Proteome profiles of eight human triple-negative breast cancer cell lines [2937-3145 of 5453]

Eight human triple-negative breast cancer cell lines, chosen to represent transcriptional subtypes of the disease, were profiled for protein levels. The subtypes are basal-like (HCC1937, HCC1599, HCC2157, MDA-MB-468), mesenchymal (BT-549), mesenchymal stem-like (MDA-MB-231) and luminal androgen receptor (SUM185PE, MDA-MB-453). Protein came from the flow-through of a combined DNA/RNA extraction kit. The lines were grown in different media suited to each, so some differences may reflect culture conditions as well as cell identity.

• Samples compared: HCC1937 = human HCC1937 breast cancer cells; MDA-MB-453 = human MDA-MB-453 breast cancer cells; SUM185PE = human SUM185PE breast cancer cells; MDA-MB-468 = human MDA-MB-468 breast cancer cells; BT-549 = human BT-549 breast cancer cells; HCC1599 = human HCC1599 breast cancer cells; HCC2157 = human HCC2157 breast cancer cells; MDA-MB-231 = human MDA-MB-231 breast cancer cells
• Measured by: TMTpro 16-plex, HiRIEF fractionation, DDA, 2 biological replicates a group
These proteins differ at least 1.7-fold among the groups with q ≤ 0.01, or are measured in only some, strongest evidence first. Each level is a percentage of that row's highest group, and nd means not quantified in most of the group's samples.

gene name	description	HCC1937	MDA-MB-453	SUM185PE	MDA-MB-468	BT-549	HCC1599	HCC2157	MDA-MB-231
ZBTB33	Transcriptional regulator Kaiso	40	64	51	58	72	60	100	63
FLOT1	Flotillin-1	68	88	95	75	59	61	43	100
NOVA2	RNA-binding protein Nova-2	51	100	40	49	63	96	83	49
CCDC18	coiled-coil domain containing 18	100	29	28	29	44	32	25	30
CCDC14	coiled-coil domain containing 14	71	73	46	84	82	46	100	73
OSBPL10	Oxysterol-binding protein-related protein 10	51	70	64	79	45	63	48	100
ULK1	Serine/threonine-protein kinase ULK1	44	67	100	45	52	50	41	47
RBBP8NL	RBBP8 N-terminal-like protein	56	71	100	53	28	78	53	36
VCPIP1	Deubiquitinating protein VCPIP1	57	51	72	46	94	84	100	54
ATP5MF-PTCD1	ATP5MF-PTCD1 readthrough	48	50	49	63	58	64	100	55
KIF2C	Kinesin-like protein KIF2C	71	74	44	95	100	99	72	89
PDCD2	Programmed cell death protein 2	42	100	67	72	65	88	90	93
ITGB5	Integrin beta-5	88	61	93	100	72	45	62	76
HSPBP1	Hsp70-binding protein 1	100	48	57	55	50	47	40	44
DNAJA2	DnaJ homolog subfamily A member 2	99	75	100	79	49	51	50	51
PDE4D	3',5'-cyclic-AMP phosphodiesterase 4D	51	44	100	46	73	54	57	55
RIOK1	Serine/threonine-protein kinase RIO1	60	45	41	100	76	52	60	52
TSC22D3	TSC22 domain family protein 3	75	100	42	75	30	49	57	37
CTR9	RNA polymerase-associated protein CTR9 homolog	54	57	55	54	52	65	100	46
TRPC4AP	Short transient receptor potential channel 4-associated protein	49	52	61	40	39	87	100	64
PRPF40A	pre-mRNA processing factor 40 homolog A	100	58	49	33	30	43	61	34
ALOX5	Polyunsaturated fatty acid 5-lipoxygenase	49	23	36	100	29	40	29	69
MCM8	DNA helicase MCM8	68	100	36	100	60	62	59	70
ZNF462	Zinc finger protein 462	53	56	61	40	56	92	100	62
SCAPER	S phase cyclin A-associated protein in the endoplasmic reticulum	56	65	65	60	41	100	35	55
CCDC15	Coiled-coil domain-containing protein 15	70	64	47	49	100	44	68	92
EHD4	EH domain-containing protein 4	100	55	74	54	51	54	39	80
HRAS	GTPase HRas	53	100	96	59	41	43	51	70
ABHD5	abhydrolase domain containing 5, lysophosphatidic acid acyltransferase	47	48	63	51	66	97	100	59
PRKCH	Protein kinase C eta type	45	46	100	40	40	41	40	63
HDHD5	Haloacid dehalogenase-like hydrolase domain-containing 5	54	81	50	53	50	77	100	45
GNAI1	Guanine nucleotide-binding protein G(i) subunit alpha-1	44	65	100	38	83	72	62	73
RAB22A	Ras-related protein Rab-22A	64	79	100	45	71	64	97	81
UPF3A	Regulator of nonsense transcripts 3A	88	35	100	65	39	49	41	64
POP1	Ribonucleases P/MRP protein subunit POP1	41	46	38	37	59	69	100	42
ITGB8	Integrin beta-8	58	37	49	92	52	74	100	43
MMUT	Methylmalonyl-CoA mutase, mitochondrial	57	52	60	62	40	46	100	51
L2HGDH	L-2-hydroxyglutarate dehydrogenase, mitochondrial	65	85	84	51	48	45	100	41
LANCL1	Glutathione S-transferase LANCL1	59	94	67	65	43	100	68	61
ZKSCAN8	Zinc finger protein with KRAB and SCAN domains 8	71	68	55	69	60	84	35	100
COPS7A	COP9 signalosome complex subunit 7a	100	48	70	56	69	37	46	72
LPIN2	Phosphatidate phosphatase LPIN2	51	44	53	44	46	42	45	100
C1QTNF6	Complement C1q tumor necrosis factor-related protein 6	100	33	42	77	38	34	35	45
PTPN2	Tyrosine-protein phosphatase non-receptor type 2	65	52	40	100	57	57	54	57
ILRUN	Protein ILRUN	62	50	52	58	59	45	100	55
ABHD11	sn-1-specific diacylglycerol lipase ABHD11	61	72	74	47	39	43	100	44
PROSER1	Proline and serine-rich protein 1	61	96	100	53	59	85	74	46
POGZ	Pogo transposable element with ZNF domain	38	85	56	59	64	100	53	56
GK	Glycerol kinase	43	62	41	68	61	45	100	56
RBBP9	Serine hydrolase RBBP9	52	100	78	73	46	47	93	64
REL	Proto-oncogene c-Rel	86	47	55	78	56	100	77	55
TACC2	transforming acidic coiled-coil containing protein 2	100	40	80	55	61	55	34	53
STARD5	StAR-related lipid transfer protein 5	73	100	60	39	37	50	48	37
AKAP9	A-kinase anchoring protein 9	48	79	100	46	37	61	38	52
CLTB	Clathrin light chain B	100	52	60	51	40	49	28	61
GAB1	GRB2-associated-binding protein 1	84	100	96	61	49	64	52	47
SNAPC3	snRNA-activating protein complex subunit 3	56	55	61	60	73	100	85	47
PEAK1	Inactive tyrosine-protein kinase PEAK1	57	42	54	62	60	100	53	57
SKIL	Ski-like protein	100	45	61	100	81	59	59	67
CCDC102A	Coiled-coil domain-containing protein 102A	100	33	39	58	58	35	30	38
VAT1	Synaptic vesicle membrane protein VAT-1 homolog	100	47	57	62	83	86	69	92
UPP1	Uridine phosphorylase 1	79	37	39	83	60	39	39	100
FAM50A	Protein FAM50A	40	100	49	76	72	43	52	54
COIL	Coilin	73	53	62	52	35	100	49	48
PRR11	Proline-rich protein 11	97	48	50	49	65	98	80	100
CEP89	Centrosomal protein of 89 kDa	73	44	48	60	82	100	37	65
TP53I3	Quinone oxidoreductase PIG3	86	100	40	87	49	48	72	68
SUCLG2	Succinate--CoA ligase [GDP-forming] subunit beta, mitochondrial	100	95	91	60	39	65	92	70
TMEM30A	Cell cycle control protein 50A	51	46	59	59	83	48	58	100
ARFIP2	Arfaptin-2	53	100	76	50	43	50	51	62
KLF3	Krueppel-like factor 3	66	61	100	55	43	48	43	37
PRKAR1A	cAMP-dependent protein kinase type I-alpha regulatory subunit	100	70	48	74	63	45	57	64
MEGF9	Multiple epidermal growth factor-like domains protein 9	46	100	90	63	43	56	32	69
TRIM23	E3 ubiquitin-protein ligase TRIM23	76	67	100	47	81	51	43	85
JUP	Junction plakoglobin	84	39	40	51	37	100	77	45
PSMG4	Proteasome assembly chaperone 4	69	38	50	100	76	43	50	64
AP1G2	AP-1 complex subunit gamma-like 2	57	97	100	63	38	46	70	61
HEXD	Hexosaminidase D	69	73	71	51	43	79	82	100
ZFP62	Zinc finger protein 62 homolog	56	65	71	45	41	100	72	46
RAB11FIP5	RAB11 family interacting protein 5	44	44	49	49	38	44	60	100
FTO	Alpha-ketoglutarate-dependent dioxygenase FTO	96	100	49	75	72	61	60	56
THAP4	Peroxynitrite isomerase THAP4	46	100	56	69	53	74	81	53
PDXDC1	Pyridoxal-dependent decarboxylase domain-containing protein 1	64	100	71	51	44	45	78	50
PTPN12	Tyrosine-protein phosphatase non-receptor type 12	50	68	99	54	69	42	53	100
WWTR1	WW domain-containing transcription regulator protein 1	100	40	37	62	70	77	45	50
RAB3A	Ras-related protein Rab-3A	44	89	59	52	39	65	100	42
KLHL9	Kelch-like protein 9	54	53	61	55	100	79	91	36
MRI1	Methylthioribose-1-phosphate isomerase	87	68	50	100	64	52	96	51
SLC9A7	Sodium/hydrogen exchanger 7	66	59	79	100	48	51	35	92
GLUL	Glutamine synthetase	96	53	56	99	44	100	68	80
QRSL1	Glutamyl-tRNA(Gln) amidotransferase subunit A, mitochondrial	68	57	45	66	60	49	100	45
PAWR	PRKC apoptosis WT1 regulator protein	51	45	74	52	64	50	33	100
CPNE1	Copine-1	66	59	72	44	53	54	100	86
SHFL	Shiftless antiviral inhibitor of ribosomal frameshifting protein	58	61	32	100	44	38	32	52
NCDN	Neurochondrin	40	100	53	54	89	49	48	54
GMPPA	Mannose-1-phosphate guanylyltransferase regulatory subunit alpha	51	100	50	48	56	43	70	47
ITPK1	Inositol-tetrakisphosphate 1-kinase	99	100	57	58	52	51	88	60
MTRES1	Mitochondrial transcription rescue factor 1	37	36	54	100	56	53	66	49
DCTN1	Dynactin subunit 1	63	77	100	71	62	63	32	83
FAM76A	Protein FAM76A	69	76	37	58	69	100	70	57
SCLT1	Sodium channel and clathrin linker 1	66	72	38	47	100	33	32	72
TASP1	Threonine aspartase 1	81	95	100	86	48	52	53	54
CCDC92	Coiled-coil domain-containing protein 92	40	36	51	100	45	46	37	48
PNKP	Bifunctional polynucleotide phosphatase/kinase	100	87	48	79	58	44	51	75
FURIN	furin, paired basic amino acid cleaving enzyme	68	43	71	52	52	61	100	71
ENOSF1	Mitochondrial enolase superfamily member 1	74	50	48	93	51	64	100	59
PIP4K2A	Phosphatidylinositol 5-phosphate 4-kinase type-2 alpha	62	57	71	48	100	54	70	89
ETFB	Electron transfer flavoprotein subunit beta	100	47	45	44	38	38	50	39
RASAL2	Ras GTPase-activating protein nGAP	65	50	40	93	78	88	47	100
RANBP6	Ran-binding protein 6	70	45	79	37	73	71	100	55
KIAA2013	Uncharacterized protein KIAA2013	71	63	50	54	100	47	69	61
REXO2	Oligoribonuclease, mitochondrial	76	39	45	71	63	52	55	100
CEP131	Centrosomal protein of 131 kDa	100	95	47	72	48	62	32	52
CEP15	Centrosomal protein 15	59	48	39	52	100	81	69	62
SRPK1	SRSF protein kinase 1	47	47	49	54	57	47	100	91
KCTD9	BTB/POZ domain-containing protein KCTD9	87	52	42	65	100	58	57	69
ARMC1	Armadillo repeat-containing protein 1	57	63	73	45	65	62	100	45
ARSA	Arylsulfatase A	69	100	93	53	47	45	50	38
LRRFIP1	Leucine-rich repeat flightless-interacting protein 1	72	74	56	100	57	43	33	77
FXN	frataxin	52	36	99	56	61	100	89	72
TXNDC5	Thioredoxin domain-containing protein 5	66	60	87	79	100	48	56	85
PLEKHF2	Pleckstrin homology domain-containing family F member 2	69	100	46	36	39	47	51	41
TIGD1	Tigger transposable element-derived protein 1	60	66	55	57	54	69	100	47
EARS2	glutamyl-tRNA synthetase 2, mitochondrial	61	84	51	56	57	84	100	50
TEDC1	Tubulin epsilon and delta complex protein 1	58	100	45	45	62	48	61	52
MAGI3	Membrane-associated guanylate kinase, WW and PDZ domain-containing protein 3	49	55	52	100	70	49	52	46
LSR	Lipolysis-stimulated lipoprotein receptor	95	64	98	88	40	84	100	46
PIMREG	PICALM interacting mitotic regulator	78	42	36	50	100	58	43	47
SNUPN	Snurportin-1	63	51	48	70	88	100	66	52
JAK2	Tyrosine-protein kinase JAK2	36	55	55	31	45	38	100	39
JMJD4	2-oxoglutarate and iron-dependent oxygenase JMJD4	49	66	73	54	55	73	100	45
AKT3	AKT serine/threonine kinase 3	61	42	50	60	100	87	50	95
SNX9	sorting nexin 9	50	53	59	66	100	67	51	83
CMSS1	Protein CMSS1	54	43	48	71	64	100	80	74
STXBP5	Syntaxin-binding protein 5	42	56	49	44	100	44	44	51
WDR37	WD repeat-containing protein 37	42	61	100	41	50	43	58	52
CASKIN2	Caskin-2	75	100	64	73	49	64	93	56
MINDY1	Ubiquitin carboxyl-terminal hydrolase MINDY-1	61	91	100	64	44	45	61	57
MTMR1	Phosphatidylinositol-3-phosphate phosphatase MTMR1	40	80	100	59	60	50	56	69
GTSE1	G2 and S phase-expressed protein 1	64	99	40	75	100	85	64	69
TRAK2	Trafficking kinesin-binding protein 2	60	46	61	79	100	99	49	70
GUK1	Guanylate kinase	47	55	100	50	44	42	68	39
STAM2	Signal transducing adapter molecule 2	62	100	47	92	48	48	62	78
PEX11G	peroxisomal biogenesis factor 11 gamma	84	63	81	53	43	50	100	61
NDFIP2	Nedd4 family interacting protein 2	67	38	38	66	100	47	37	54
SELENOO	Protein adenylyltransferase SelO, mitochondrial	46	68	100	63	56	57	95	47
MPP7	MAGUK p55 subfamily member 7	71	29	100	71	32	53	66	52
ZNF770	Zinc finger protein 770	60	71	65	46	44	92	100	47
FANCI	Fanconi anemia group I protein	43	100	43	47	70	100	77	39
MANEA	Glycoprotein endo-alpha-1,2-mannosidase	55	93	67	56	100	53	44	57
SCYL3	Protein-associating with the carboxyl-terminal domain of ezrin	57	100	53	62	44	60	52	52
KAT7	Histone acetyltransferase KAT7	54	95	63	52	55	100	75	58
PPP4R3B	Serine/threonine-protein phosphatase 4 regulatory subunit 3B	47	79	63	72	41	100	96	52
SFSWAP	Splicing factor, suppressor of white-apricot homolog	100	84	71	42	40	50	49	48
CASK	Peripheral plasma membrane protein CASK	61	100	92	84	70	78	38	91
CUSTOS	Protein CUSTOS	100	65	59	63	41	80	28	74
PSMF1	proteasome inhibitor subunit 1	100	66	68	77	55	49	51	57
UCK2	Uridine-cytidine kinase 2	62	61	40	68	72	100	51	56
NME7	Nucleoside diphosphate kinase homolog 7	51	61	42	46	59	49	42	100
SAMM50	Sorting and assembly machinery component 50 homolog	44	60	54	56	52	38	100	64
ACAP3	Arf-GAP with coiled-coil, ANK repeat and PH domain-containing protein 3	44	73	100	51	53	62	69	45
CARS1	Cysteine--tRNA ligase, cytoplasmic	44	55	50	61	57	47	62	100
NEIL2	Endonuclease 8-like 2	49	43	54	53	100	51	54	49
NAXD	NAD(P)HX dehydratase	100	56	75	96	64	56	47	54
COQ10B	coenzyme Q10B	52	68	100	51	52	43	50	60
MAPKAPK3	MAP kinase-activated protein kinase 3	95	58	100	91	44	54	72	90
H6PD	GDH/6PGL endoplasmic bifunctional protein	62	52	64	57	65	42	40	100
CLIP2	CAP-Gly domain-containing linker protein 2	83	41	57	100	51	46	38	84
PRR14	Proline-rich protein 14	73	100	46	48	42	54	57	39
TUT1	Speckle targeted PIP5K1A-regulated poly(A) polymerase	62	68	56	69	57	100	91	49
CHMP4A	Charged multivesicular body protein 4a	100	61	70	54	53	25	33	40
ZFAND6	AN1-type zinc finger protein 6	100	30	67	81	37	68	45	48
GNA11	Guanine nucleotide-binding protein subunit alpha-11	67	74	48	62	90	63	69	100
FIZ1	Flt3-interacting zinc finger protein 1	100	47	100	46	56	52	41	48
CLEC3B	C-type lectin domain family 3 member B	52	49	43	69	74	92	100	65
RNF170	E3 ubiquitin-protein ligase RNF170	43	34	100	39	50	53	38	48
TRA2A	Transformer-2 protein homolog alpha	48	58	66	57	58	87	100	47
DAB2IP	Disabled homolog 2-interacting protein	90	49	52	57	81	65	100	63
ABRACL	Costars family protein ABRACL	60	27	50	100	49	93	50	33
NOCT	Nocturnin	61	52	48	44	100	58	79	78
DYNC2LI1	dynein cytoplasmic 2 light intermediate chain 1	54	100	60	88	47	89	73	80
PDRG1	p53 and DNA damage-regulated protein 1	43	27	37	46	40	100	31	31
RBAK	RB-associated KRAB zinc finger protein	83	68	100	69	49	48	63	45
APBA2	Amyloid-beta A4 precursor protein-binding family A member 2	55	47	57	46	44	100	86	45
BLM	BLM RecQ like helicase	47	61	42	48	56	100	73	59
THUMPD2	U6 snRNA (guanine-N(2))-methyltransferase THUMPD2	40	87	52	67	42	100	70	59
VASP	Vasodilator-stimulated phosphoprotein	100	44	40	67	46	31	38	47
DHX40	Probable ATP-dependent RNA helicase DHX40	35	69	44	44	42	100	58	53
DST	Dystonin	100	55	75	47	42	73	47	63
ULBP2	UL16-binding protein 2	87	41	46	90	38	63	49	100
GTF3C2	General transcription factor 3C polypeptide 2	46	77	80	59	48	91	100	47
ITPR3	Inositol 1,4,5-trisphosphate-gated calcium channel ITPR3	54	45	62	46	26	39	31	100
ITFG1	T-cell immunomodulatory protein	88	58	100	70	44	54	66	50
MICU2	Calcium uptake protein 2, mitochondrial	44	57	49	59	53	43	100	58
YWHAG	14-3-3 protein gamma	56	44	100	45	66	55	57	58
ENKD1	enkurin domain containing 1	100	63	53	54	59	39	26	32
HEBP1	Heme-binding protein 1	100	70	81	51	47	35	47	75
ACYP1	Acylphosphatase-1	73	52	35	73	100	43	38	81
ACO1	Cytoplasmic aconitate hydratase	51	47	43	49	57	49	100	74
NYNRIN	Protein NYNRIN	74	36	100	57	43	33	74	58
GLUD1	Glutamate dehydrogenase 1, mitochondrial	47	90	100	67	68	61	67	82
DUS3L	tRNA-dihydrouridine(47) synthase [NAD(P)(+)]-like	70	47	64	53	80	60	100	77
PAPSS1	Bifunctional 3'-phosphoadenosine 5'-phosphosulfate synthase 1	46	69	56	53	47	60	100	50
INSR	Insulin receptor	51	44	55	100	57	73	64	62
RIBC2	RIB43A-like with coiled-coils protein 2	68	100	41	43	94	54	47	40
CYBRD1	Plasma membrane ascorbate-dependent reductase CYBRD1	43	85	100	38	54	39	45	88
RMND1	required for meiotic nuclear division 1 homolog	48	62	45	60	100	72	87	68
NAA16	N-alpha-acetyltransferase 16, NatA auxiliary subunit	40	100	74	48	43	54	68	54
SATB2	DNA-binding protein SATB2	52	43	53	50	73	100	42	87